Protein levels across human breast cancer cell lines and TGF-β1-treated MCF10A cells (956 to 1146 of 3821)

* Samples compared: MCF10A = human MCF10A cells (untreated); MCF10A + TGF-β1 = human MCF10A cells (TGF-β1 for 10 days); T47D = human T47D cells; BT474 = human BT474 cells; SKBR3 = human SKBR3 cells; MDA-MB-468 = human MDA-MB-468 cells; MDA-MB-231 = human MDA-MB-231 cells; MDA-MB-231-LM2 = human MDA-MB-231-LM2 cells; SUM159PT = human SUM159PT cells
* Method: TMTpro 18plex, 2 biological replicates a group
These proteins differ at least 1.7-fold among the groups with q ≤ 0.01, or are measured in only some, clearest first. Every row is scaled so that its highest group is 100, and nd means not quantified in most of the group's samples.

| Symbol | Protein name | MCF10A | MCF10A + TGF-β1 | T47D | BT474 | SKBR3 | MDA-MB-468 | MDA-MB-231 | MDA-MB-231-LM2 | SUM159PT |
| --- | --- | --- | --- | --- | --- | --- | --- | --- | --- | --- |
| SLC38A1 | Sodium-coupled neutral amino acid symporter 1 | 100 | 63 | 52 | 39 | 41 | 41 | 48 | 42 | 21 |
| SH3PXD2B | SH3 and PX domain-containing protein 2B | 59 | 100 | 34 | 40 | 37 | 49 | 32 | 41 | 78 |
| PFKFB2 | 6-phosphofructo-2-kinase/fructose-2,6-bisphosphatase 2 | 55 | 65 | 98 | 50 | 100 | 91 | 35 | 38 | 30 |
| PDE4D | 3',5'-cyclic-AMP phosphodiesterase 4D | 62 | 100 | 27 | 30 | 93 | 34 | 38 | 41 | 36 |
| SLC35A3 | UDP-N-acetylglucosamine transporter | 28 | 32 | 50 | 100 | 67 | 73 | 44 | 39 | 40 |
| KRI1 | Protein KRI1 homolog | 40 | 34 | 29 | 51 | 31 | 65 | 100 | 79 | 33 |
| MGST1 | Microsomal glutathione S-transferase 1 | 68 | 61 | 49 | 100 | 40 | 47 | 25 | 36 | 61 |
| AK3 | GTP:AMP phosphotransferase AK3, mitochondrial | 100 | 92 | 39 | 42 | 63 | 32 | 39 | 41 | 67 |
| TLE1 | Transducin-like enhancer protein 1 | 51 | 53 | 55 | 44 | 77 | 83 | 100 | 80 | 27 |
| PIK3CD | Phosphatidylinositol 4,5-bisphosphate 3-kinase catalytic subunit delta isoform | 42 | 100 | 24 | 24 | 28 | 28 | 52 | 54 | 43 |
| GSTT2B | Glutathione S-transferase theta-2B | 85 | 100 | 63 | 24 | 25 | 29 | 41 | 55 | 57 |
| OS9 | Protein OS-9 | 37 | 46 | 100 | 83 | 41 | 31 | 36 | 53 | 54 |
| DHCR7 | 7-dehydrocholesterol reductase | 52 | 70 | 47 | 68 | 48 | 100 | 34 | 32 | 36 |
| GOLM1 | Golgi membrane protein 1 | 39 | 45 | 44 | 28 | 100 | 67 | 50 | 49 | 54 |
| UBE2L6 | Ubiquitin/ISG15-conjugating enzyme E2 L6 | 38 | 56 | 59 | 26 | 25 | 91 | 70 | 48 | 100 |
| REEP5 | Receptor expression-enhancing protein 5 | 35 | 44 | 100 | 45 | 68 | 70 | 32 | 35 | 50 |
| CARD14 | Caspase recruitment domain-containing protein 14 | 26 | 28 | 100 | 59 | 36 | 36 | 28 | 31 | 31 |
| ACO1 | Cytoplasmic aconitate hydratase | 59 | 100 | 50 | 45 | 33 | 60 | 93 | 91 | 97 |
| CHMP1A | Charged multivesicular body protein 1a | 38 | 42 | 100 | 52 | 27 | 46 | 51 | 40 | 40 |
| BCAT2 | Branched-chain-amino-acid aminotransferase, mitochondrial | 41 | 36 | 48 | 100 | 55 | 31 | 35 | 36 | 63 |
| PTGES2 | Prostaglandin E synthase 2 | 47 | 35 | 55 | 100 | 53 | 39 | 31 | 36 | 37 |
| DNAJC10 | DnaJ homolog subfamily C member 10 | 47 | 100 | 30 | 56 | 56 | 44 | 40 | 35 | 55 |
| RECQL | ATP-dependent DNA helicase Q1 | 73 | 100 | 82 | 50 | 51 | 51 | 31 | 61 | 78 |
| PGM1 | Phosphoglucomutase-1 | 63 | 100 | 31 | 34 | 56 | 66 | 62 | 58 | 63 |
| SCRN1 | Secernin-1 | 30 | 42 | 53 | 100 | 70 | 66 | 71 | 64 | 77 |
| TGOLN2 | Trans-Golgi network integral membrane protein 2 | 26 | 45 | 55 | 53 | 91 | 68 | 52 | 57 | 100 |
| NLRX1 | NLR family member X1 | 64 | 78 | 81 | 100 | 41 | 81 | 33 | 37 | 64 |
| FIS1 | Mitochondrial fission 1 protein | 61 | 71 | 65 | 100 | 75 | 34 | 29 | 36 | 57 |
| SEC62 | Translocation protein SEC62 | 36 | 74 | 100 | 30 | 84 | 45 | 53 | 52 | 60 |
| DOCK5 | Dedicator of cytokinesis protein 5 | 83 | 100 | 32 | 34 | 51 | 47 | 49 | 51 | 48 |
| SPDL1 | Protein Spindly | 35 | 37 | 44 | 34 | 34 | 60 | 100 | 92 | 37 |
| NQO2 | Ribosyldihydronicotinamide dehydrogenase [quinone] | 38 | 32 | 30 | 80 | 52 | 100 | 53 | 79 | 39 |
| METAP2 | Methionine aminopeptidase 2 | 79 | 62 | 49 | 27 | 31 | 61 | 100 | 56 | 44 |
| SIL1 | Nucleotide exchange factor SIL1 | 68 | 100 | 48 | 31 | 46 | 45 | 44 | 56 | 70 |
| RAB31 | Ras-related protein Rab-31 | 38 | 51 | 32 | 34 | 77 | 100 | 45 | 60 | 94 |
| NFKB2 | Nuclear factor NF-kappa-B p100 subunit | 54 | 100 | 90 | 31 | 80 | 62 | 70 | 70 | 99 |
| DDAH1 | N(G),N(G)-dimethylarginine dimethylaminohydrolase 1 | 39 | 38 | 68 | 62 | 100 | 98 | 99 | 91 | 34 |
| PTPRF | Receptor-type tyrosine-protein phosphatase F | 35 | 41 | 82 | 100 | 94 | 81 | 41 | 36 | 35 |
| GFM1 | Elongation factor G, mitochondrial | 65 | 47 | 93 | 100 | 76 | 42 | 36 | 33 | 48 |
| PDXDC1 | Pyridoxal-dependent decarboxylase domain-containing protein 1 | 34 | 45 | 62 | 100 | 75 | 45 | 32 | 35 | 40 |
| TOMM34 | Mitochondrial import receptor subunit TOM34 | 52 | 45 | 45 | 70 | 44 | 31 | 100 | 82 | 46 |
| MED13L | Mediator of RNA polymerase II transcription subunit 13-like | 34 | 31 | 100 | 36 | 32 | 37 | 40 | 35 | 32 |
| MRM1 | rRNA methyltransferase 1, mitochondrial | 38 | 32 | 100 | 63 | 37 | 33 | 40 | 34 | 41 |
| MICAL1 | [F-actin]-monooxygenase MICAL1 | 43 | 100 | 31 | 44 | 42 | 37 | 49 | 56 | 62 |
| CPNE8 | Copine-8 | 77 | 65 | 35 | 31 | 48 | 79 | 76 | 99 | 100 |
| AURKA | Aurora kinase A | 53 | 43 | 60 | 93 | 80 | 58 | 100 | 99 | 33 |
| FAM3A | Protein FAM3A | 29 | 44 | 79 | 58 | 62 | 100 | 35 | 41 | 32 |
| VCL | Vinculin | 51 | 74 | 41 | 32 | 72 | 72 | 60 | 100 | 95 |
| PTPN1 | Tyrosine-protein phosphatase non-receptor type 1 | 66 | 100 | 55 | 72 | 56 | 30 | 71 | 69 | 48 |
| PTK2B | Protein-tyrosine kinase 2-beta | 84 | 100 | 39 | 33 | 31 | 37 | 28 | 33 | 32 |
| LACTB | Serine beta-lactamase-like protein LACTB, mitochondrial | 33 | 46 | 38 | 34 | 31 | 28 | 46 | 38 | 100 |
| PGRMC1 | Membrane-associated progesterone receptor component 1 | 33 | 33 | 47 | 58 | 82 | 100 | 37 | 41 | 51 |
| COL12A1 | Collagen alpha-1(XII) chain | 33 | 52 | 33 | 41 | 37 | 38 | 36 | 32 | 100 |
| RLIM | E3 ubiquitin-protein ligase RLIM | 58 | 64 | 56 | 24 | 45 | 56 | 64 | 100 | 62 |
| IRAK1 | Interleukin-1 receptor-associated kinase 1 | 38 | 29 | 42 | 30 | 42 | 100 | 44 | 50 | 30 |
| VCP | Transitional endoplasmic reticulum ATPase | 38 | 43 | 31 | 100 | 34 | 33 | 38 | 37 | 42 |
| SULT1A4 | Sulfotransferase 1A4 | 53 | 42 | 36 | 37 | 100 | 48 | 26 | 29 | 28 |
| SLC29A1 | Equilibrative nucleoside transporter 1 | 54 | 51 | 29 | 26 | 33 | 31 | 98 | 100 | 34 |
| TMEM135 | Transmembrane protein 135 | 47 | 52 | 61 | 55 | 100 | 34 | 32 | 30 | 35 |
| S100A16 | Protein S100-A16 | 88 | 61 | 34 | 66 | 100 | 87 | 34 | 39 | 37 |
| ANKRD22 | Ankyrin repeat domain-containing protein 22 | 35 | 31 | 100 | 73 | 61 | 53 | 28 | 31 | 28 |
| QSOX1 | Sulfhydryl oxidase 1 | 25 | 100 | 30 | 44 | 37 | 36 | 49 | 46 | 28 |
| CYBC1 | Cytochrome b-245 chaperone 1 | 27 | 46 | 100 | 53 | 55 | 48 | 38 | 45 | 59 |
| L3HYPDH | Trans-3-hydroxy-L-proline dehydratase | 59 | 94 | 50 | 32 | 39 | 39 | 54 | 50 | 100 |
| RTN2 | Reticulon-2 | 31 | 31 | 100 | 31 | 75 | 29 | 41 | 31 | 26 |
| CSTF2T | Cleavage stimulation factor subunit 2 tau variant | 52 | 48 | 65 | 100 | 28 | 51 | 86 | 76 | 53 |
| MAP2K1 | Dual specificity mitogen-activated protein kinase kinase 1 | 81 | 100 | 38 | 34 | 33 | 50 | 56 | 54 | 42 |
| B2M | Beta-2-microglobulin | 33 | 36 | 29 | 26 | 24 | 44 | 43 | 52 | 100 |
| ZNF618 | Zinc finger protein 618 | 58 | 67 | 46 | 45 | 49 | 28 | 47 | 52 | 100 |
| NR3C1 | Glucocorticoid receptor | 56 | 49 | 34 | 31 | 44 | 55 | 64 | 69 | 100 |
| SACS | Sacsin | 55 | 75 | 35 | 35 | 39 | 35 | 100 | 80 | 87 |
| SP100 | Nuclear autoantigen Sp-100 | 66 | 81 | 35 | 34 | 35 | 45 | 79 | 100 | 100 |
| TSFM | Elongation factor Ts, mitochondrial | 53 | 45 | 100 | 68 | 62 | 40 | 32 | 40 | 46 |
| ETFB | Electron transfer flavoprotein subunit beta | 81 | 63 | 57 | 100 | 33 | 61 | 34 | 41 | 70 |
| ACOX3 | Peroxisomal acyl-coenzyme A oxidase 3 | 61 | 100 | 33 | 92 | 42 | 61 | 45 | 42 | 65 |
| TTN | Titin | 44 | 66 | 35 | 24 | 30 | 51 | 76 | 100 | 91 |
| TACC1 | Transforming acidic coiled-coil-containing protein 1 | 59 | 68 | 72 | 29 | 62 | 58 | 100 | 82 | 63 |
| FADS1 | Acyl-CoA (8-3)-desaturase | 54 | 100 | 40 | 66 | 31 | 33 | 83 | 66 | 70 |
| WDHD1 | WD repeat and HMG-box DNA-binding protein 1 | 43 | 32 | 66 | 48 | 39 | 37 | 100 | 71 | 50 |
| PYHIN1 | Pyrin and HIN domain-containing protein 1 | 32 | 100 | 44 | 34 | 55 | 25 | 27 | 25 | 71 |
| SCARB2 | Lysosome membrane protein 2 | 44 | 73 | 46 | 100 | 38 | 54 | 32 | 31 | 88 |
| SLC25A35 | Solute carrier family 25 member 35 | 30 | 39 | 99 | 100 | 77 | 55 | 34 | 44 | 34 |
| WASL | Actin nucleation-promoting factor WASL | 34 | 41 | 43 | 45 | 100 | 32 | 32 | 34 | 43 |
| GGH | Gamma-glutamyl hydrolase | 58 | 69 | 84 | 79 | 79 | 61 | 37 | 33 | 100 |
| CLU | Clusterin | 33 | 34 | 100 | 88 | 95 | 56 | 34 | 38 | 40 |
| L1CAM | Neural cell adhesion molecule L1 | 47 | 54 | 47 | 30 | 98 | 28 | 100 | 73 | 60 |
| ZFPL1 | Zinc finger protein-like 1 | 26 | 41 | 60 | 100 | 39 | 56 | 35 | 33 | 33 |
| CTSH | Pro-cathepsin H | 100 | 83 | 63 | 74 | 50 | 99 | 34 | 30 | 27 |
| DNAJB6 | DnaJ homolog subfamily B member 6 | 36 | 52 | 41 | 35 | 33 | 41 | 100 | 73 | 41 |
| MCRIP1 | Mapk-regulated corepressor-interacting protein 1 | 31 | 61 | 63 | 66 | 33 | 72 | 100 | 99 | 64 |
| PI4K2A | Phosphatidylinositol 4-kinase type 2-alpha | 50 | 100 | 75 | 34 | 33 | 45 | 58 | 65 | 70 |
| P3H4 | Endoplasmic reticulum protein SC65 | 37 | 62 | 37 | 34 | 37 | 27 | 32 | 42 | 100 |
| RBPJ | Recombining binding protein suppressor of hairless | 33 | 39 | 33 | 39 | 33 | 39 | 100 | 58 | 44 |
| UQCC2 | Ubiquinol-cytochrome c reductase complex assembly factor 2 | 53 | 57 | 55 | 97 | 100 | 29 | 46 | 58 | 49 |
| NEU1 | Sialidase-1 | 31 | 45 | 100 | 50 | 40 | 53 | 43 | 43 | 63 |
| ADK | Adenosine kinase | 45 | 44 | 62 | 36 | 100 | 46 | 45 | 49 | 31 |
| AUH | Methylglutaconyl-CoA hydratase, mitochondrial | 62 | 41 | 39 | 55 | 100 | 66 | 33 | 36 | 34 |
| MAPK3 | Mitogen-activated protein kinase 3 | 30 | 55 | 77 | 100 | 95 | 58 | 39 | 38 | 56 |
| PIN1 | Peptidyl-prolyl cis-trans isomerase NIMA-interacting 1 | 45 | 47 | 35 | 30 | 39 | 100 | 57 | 59 | 52 |
| ZMIZ2 | Zinc finger MIZ domain-containing protein 2 | 37 | 35 | 46 | 100 | 24 | 73 | 34 | 31 | 36 |
| CTPS1 | CTP synthase 1 | 69 | 64 | 43 | 31 | 70 | 100 | 57 | 54 | 52 |
| ACBD7 | Acyl-CoA-binding domain-containing protein 7 | 26 | 30 | 100 | 26 | 65 | 55 | 45 | 52 | 35 |
| ATP6V1B1 | V-type proton ATPase subunit B, kidney isoform | 33 | 27 | 31 | 42 | 100 | 54 | 30 | 32 | 28 |
| GOLPH3 | Golgi phosphoprotein 3 | 32 | 47 | 52 | 100 | 80 | 56 | 36 | 47 | 52 |
| MARK2 | Serine/threonine-protein kinase MARK2 | 45 | 34 | 59 | 100 | 66 | 66 | 37 | 37 | 33 |
| SPTBN2 | Spectrin beta chain, non-erythrocytic 2 | 47 | 43 | 100 | 67 | 98 | 73 | 34 | 35 | 44 |
| SMPDL3B | Acid sphingomyelinase-like phosphodiesterase 3b | 36 | 30 | 56 | 50 | 100 | 70 | 32 | 31 | 28 |
| SFXN2 | Sideroflexin-2 | 31 | 37 | 100 | 52 | 59 | 32 | 46 | 46 | 38 |
| TK1 | Thymidine kinase, cytosolic | 36 | 33 | 59 | 45 | 100 | 63 | 67 | 74 | 37 |
| LYAR | Cell growth-regulating nucleolar protein | 82 | 51 | 59 | 32 | 46 | 50 | 100 | 79 | 49 |
| MTHFD1L | Monofunctional C1-tetrahydrofolate synthase, mitochondrial | 79 | 70 | 40 | 34 | 58 | 96 | 100 | 87 | 57 |
| RNF14 | E3 ubiquitin-protein ligase RNF14 | 67 | 100 | 60 | 52 | 75 | 43 | 38 | 36 | 33 |
| NT5DC1 | 5'-nucleotidase domain-containing protein 1 | 49 | 37 | 40 | 64 | 49 | 100 | 37 | 33 | 64 |
| MED23 | Mediator of RNA polymerase II transcription subunit 23 | 64 | 62 | 31 | 100 | 67 | 76 | 75 | 69 | 72 |
| MDH2 | Malate dehydrogenase, mitochondrial | 49 | 41 | 59 | 73 | 100 | 32 | 31 | 30 | 39 |
| CDC42BPG | Serine/threonine-protein kinase MRCK gamma | 48 | 44 | 69 | 100 | 64 | 88 | 29 | 34 | 38 |
| HDGFL3 | Hepatoma-derived growth factor-related protein 3 | 76 | 99 | 43 | 98 | 27 | 28 | 69 | 86 | 100 |
| CDCP1 | CUB domain-containing protein 1 | 67 | 83 | 57 | 48 | 32 | 56 | 60 | 90 | 100 |
| ACOX1 | Peroxisomal acyl-coenzyme A oxidase 1 | 36 | 41 | 65 | 93 | 85 | 100 | 35 | 38 | 50 |
| SATB2 | DNA-binding protein SATB2 | 26 | 31 | 100 | 58 | 65 | 37 | 46 | 40 | 28 |
| MEGF9 | Multiple epidermal growth factor-like domains protein 9 | 37 | 40 | 97 | 100 | 28 | 42 | 31 | 37 | 36 |
| PTMS | Parathymosin | 69 | 81 | 38 | 33 | 57 | 25 | 37 | 57 | 100 |
| USP36 | Ubiquitin carboxyl-terminal hydrolase 36 | 48 | 41 | 46 | 32 | 100 | 54 | 64 | 57 | 44 |
| COQ9 | Ubiquinone biosynthesis protein COQ9, mitochondrial | 62 | 43 | 61 | 75 | 100 | 60 | 33 | 37 | 51 |
| PRDX5 | Peroxiredoxin-5, mitochondrial | 59 | 63 | 55 | 100 | 84 | 53 | 33 | 38 | 51 |
| FAM120C | Constitutive coactivator of PPAR-gamma-like protein 2 | 32 | 38 | 100 | 36 | 51 | 41 | 33 | 39 | 41 |
| BCKDHA | 2-oxoisovalerate dehydrogenase subunit alpha, mitochondrial | 61 | 51 | 58 | 100 | 60 | 77 | 26 | 26 | 79 |
| METTL2B | tRNA N(3)-cytidine methyltransferase METTL2B | 52 | 47 | 100 | 32 | 79 | 49 | 53 | 56 | 51 |
| SCAMP3 | Secretory carrier-associated membrane protein 3 | 41 | 50 | 100 | 28 | 57 | 63 | 45 | 53 | 50 |
| MAN1B1 | Endoplasmic reticulum mannosyl-oligosaccharide 1,2-alpha-mannosidase | 33 | 65 | 86 | 100 | 52 | 47 | 41 | 45 | 70 |
| NECAP1 | Adaptin ear-binding coat-associated protein 1 | 62 | 33 | 51 | 87 | 100 | 53 | 67 | 95 | 55 |
| TXNRD1 | Thioredoxin reductase 1, cytoplasmic | 42 | 46 | 61 | 34 | 95 | 80 | 64 | 56 | 100 |
| GPX4 | Phospholipid hydroperoxide glutathione peroxidase GPX4 | 81 | 100 | 28 | 43 | 45 | 46 | 25 | 25 | 38 |
| HACD3 | Very-long-chain (3R)-3-hydroxyacyl-CoA dehydratase 3 | 56 | 70 | 97 | 100 | 61 | 50 | 56 | 56 | 32 |
| CTSD | Cathepsin D | 54 | 40 | 90 | 39 | 100 | 47 | 35 | 44 | 94 |
| TKT | Transketolase | 64 | 53 | 39 | 33 | 89 | 50 | 34 | 48 | 100 |
| PEDS1 | Plasmanylethanolamine desaturase 1 | 56 | 100 | 31 | 93 | 45 | 45 | 42 | 49 | 75 |
| ZNF800 | Zinc finger protein 800 | 45 | 44 | 32 | 36 | 100 | 29 | 36 | 31 | 38 |
| SUMF2 | Inactive C-alpha-formylglycine-generating enzyme 2 | 36 | 38 | 68 | 45 | 67 | 100 | 33 | 39 | 38 |
| SLC25A12 | Electrogenic aspartate/glutamate antiporter SLC25A12, mitochondrial | 58 | 56 | 47 | 42 | 100 | 43 | 33 | 39 | 84 |
| KLC1 | Kinesin light chain 1 | 60 | 78 | 41 | 80 | 34 | 42 | 73 | 100 | 66 |
| MIER1 | Mesoderm induction early response protein 1 | 68 | 73 | 43 | 28 | 59 | 70 | 84 | 68 | 100 |
| HK2 | Hexokinase-2 | 47 | 34 | 36 | 36 | 100 | 61 | 87 | 52 | 64 |
| PLS1 | Plastin-1 | 67 | 33 | 94 | 45 | 59 | 100 | 58 | 53 | 44 |
| MPRIP | Myosin phosphatase Rho-interacting protein | 61 | 100 | 38 | 33 | 54 | 46 | 54 | 67 | 72 |
| MACROH2A1 | Core histone macro-H2A.1 | 75 | 67 | 77 | 100 | 59 | 70 | 53 | 58 | 32 |
| COLGALT1 | Procollagen galactosyltransferase 1 | 50 | 71 | 37 | 33 | 42 | 63 | 71 | 55 | 100 |
| DHODH | Dihydroorotate dehydrogenase (quinone), mitochondrial | 58 | 34 | 80 | 46 | 100 | 45 | 45 | 43 | 36 |
| DARS2 | Aspartate--tRNA ligase, mitochondrial | 63 | 55 | 65 | 100 | 71 | 40 | 34 | 35 | 38 |
| HIBCH | 3-hydroxyisobutyryl-CoA hydrolase, mitochondrial | 41 | 40 | 83 | 100 | 75 | 38 | 44 | 35 | 35 |
| STAP2 | Signal-transducing adaptor protein 2 | 50 | 45 | 65 | 100 | 29 | 72 | 31 | 36 | 47 |
| EI24 | Etoposide-induced protein 2.4 homolog | 42 | 34 | 100 | 44 | 52 | 71 | 30 | 35 | 43 |
| SKIC3 | Superkiller complex protein 3 | 88 | 100 | 94 | 72 | 85 | 77 | 33 | 48 | 72 |
| ARHGEF2 | Rho guanine nucleotide exchange factor 2 | 75 | 89 | 42 | 34 | 61 | 70 | 86 | 100 | 71 |
| PLIN3 | Perilipin-3 | 54 | 100 | 37 | 34 | 36 | 46 | 45 | 71 | 62 |
| FAM50A | Protein FAM50A | 32 | 40 | 49 | 47 | 48 | 100 | 58 | 69 | 46 |
| SORBS2 | Sorbin and SH3 domain-containing protein 2 | 38 | 51 | 29 | 38 | 32 | 37 | 43 | 52 | 100 |
| ACYP1 | Acylphosphatase-1 | 53 | 46 | 44 | 29 | 40 | 100 | 57 | 61 | 46 |
| ABHD14B | Putative protein-lysine deacylase ABHD14B | 33 | 33 | 100 | 35 | 64 | 28 | 33 | 31 | 26 |
| PIP4K2C | Phosphatidylinositol 5-phosphate 4-kinase type-2 gamma | 39 | 47 | 100 | 64 | 42 | 55 | 34 | 34 | 37 |
| UACA | Uveal autoantigen with coiled-coil domains and ankyrin repeats | 51 | 44 | 49 | 33 | 36 | 57 | 63 | 66 | 100 |
| CIT | Citron Rho-interacting kinase | 40 | 35 | 82 | 57 | 42 | 39 | 87 | 100 | 48 |
| STX16 | Syntaxin-16 | 34 | 48 | 46 | 100 | 45 | 33 | 36 | 41 | 40 |
| ANKRD2 | Ankyrin repeat domain-containing protein 2 | 100 | 33 | 31 | 32 | 41 | 35 | 27 | 28 | 25 |
| LONP2 | Lon protease homolog 2, peroxisomal | 54 | 37 | 45 | 100 | 91 | 75 | 36 | 36 | 48 |
| TTPAL | Alpha-tocopherol transfer protein-like | 49 | 100 | 39 | 49 | 34 | 33 | 45 | 57 | 41 |
| FBXO38 | F-box only protein 38 | 74 | 89 | 100 | 32 | 63 | 62 | 69 | 69 | 63 |
| SEC11C | Signal peptidase complex catalytic subunit SEC11C | 56 | 51 | 34 | 42 | 100 | 33 | 47 | 28 | 52 |
| SPRYD4 | SPRY domain-containing protein 4 | 39 | 36 | 100 | 66 | 58 | 41 | 34 | 43 | 46 |
| DOCK10 | Dedicator of cytokinesis protein 10 | 36 | 75 | 37 | 36 | 31 | 29 | 46 | 56 | 100 |
| ANTXR2 | Anthrax toxin receptor 2 | 29 | 51 | 28 | 28 | 26 | 34 | 100 | 95 | 53 |
| CIP2A | Protein CIP2A | 57 | 49 | 45 | 38 | 32 | 49 | 100 | 100 | 48 |
| PIGU | GPI-anchor transamidase component PIGU | 34 | 27 | 44 | 100 | 42 | 26 | 32 | 28 | 28 |
| TARBP1 | tRNA (guanosine(18)-2'-O)-methyltransferase TARBP1 | 100 | 68 | 49 | 37 | 41 | 48 | 34 | 33 | 53 |
| ATP2B1 | Plasma membrane calcium-transporting ATPase 1 | 60 | 52 | 54 | 34 | 40 | 53 | 87 | 86 | 100 |
| TAGLN2 | Transgelin-2 | 54 | 100 | 60 | 34 | 62 | 46 | 38 | 39 | 68 |
| PSIP1 | PC4 and SFRS1-interacting protein | 98 | 61 | 50 | 35 | 94 | 100 | 100 | 93 | 97 |
| TFAP2A | Transcription factor AP-2-alpha | 59 | 35 | 69 | 72 | 84 | 100 | 34 | 36 | 42 |
| RIGI | Antiviral innate immune response receptor RIG-I | 43 | 65 | 54 | 39 | 35 | 48 | 100 | 99 | 61 |
| COA1 | Cytochrome c oxidase assembly factor 1 homolog | 34 | 41 | 69 | 67 | 100 | 56 | 51 | 40 | 29 |
| SNCA | Alpha-synuclein | 42 | 41 | 29 | 28 | 27 | 36 | 32 | 34 | 100 |
| PLIN2 | Perilipin-2 | 29 | 33 | 49 | 55 | 36 | 48 | 100 | 72 | 31 |
| ABLIM3 | Actin-binding LIM protein 3 | 51 | 100 | 33 | 31 | 29 | 35 | 35 | 35 | 46 |
| PLXNA1 | Plexin-A1 | 39 | 43 | 32 | 33 | 36 | 42 | 54 | 57 | 100 |
| CCDC50 | Coiled-coil domain-containing protein 50 | 62 | 72 | 52 | 32 | 44 | 41 | 96 | 100 | 76 |
| ALDH3A2 | Aldehyde dehydrogenase family 3 member A2 | 100 | 53 | 73 | 74 | 57 | 82 | 34 | 54 | 100 |
| ELMO1 | Engulfment and cell motility protein 1 | 31 | 32 | 26 | 39 | 100 | 31 | 35 | 43 | 63 |
| ARFGAP2 | ADP-ribosylation factor GTPase-activating protein 2 | 39 | 39 | 100 | 52 | 66 | 66 | 34 | 38 | 50 |
| SORBS3 | Vinexin | 82 | 100 | 25 | 31 | 29 | 46 | 39 | 41 | 53 |
| SURF1 | Surfeit locus protein 1 | 26 | 32 | 100 | 42 | 40 | 32 | 26 | 33 | 37 |
| PPA2 | Inorganic pyrophosphatase 2, mitochondrial | 66 | 53 | 77 | 100 | 68 | 39 | 34 | 40 | 48 |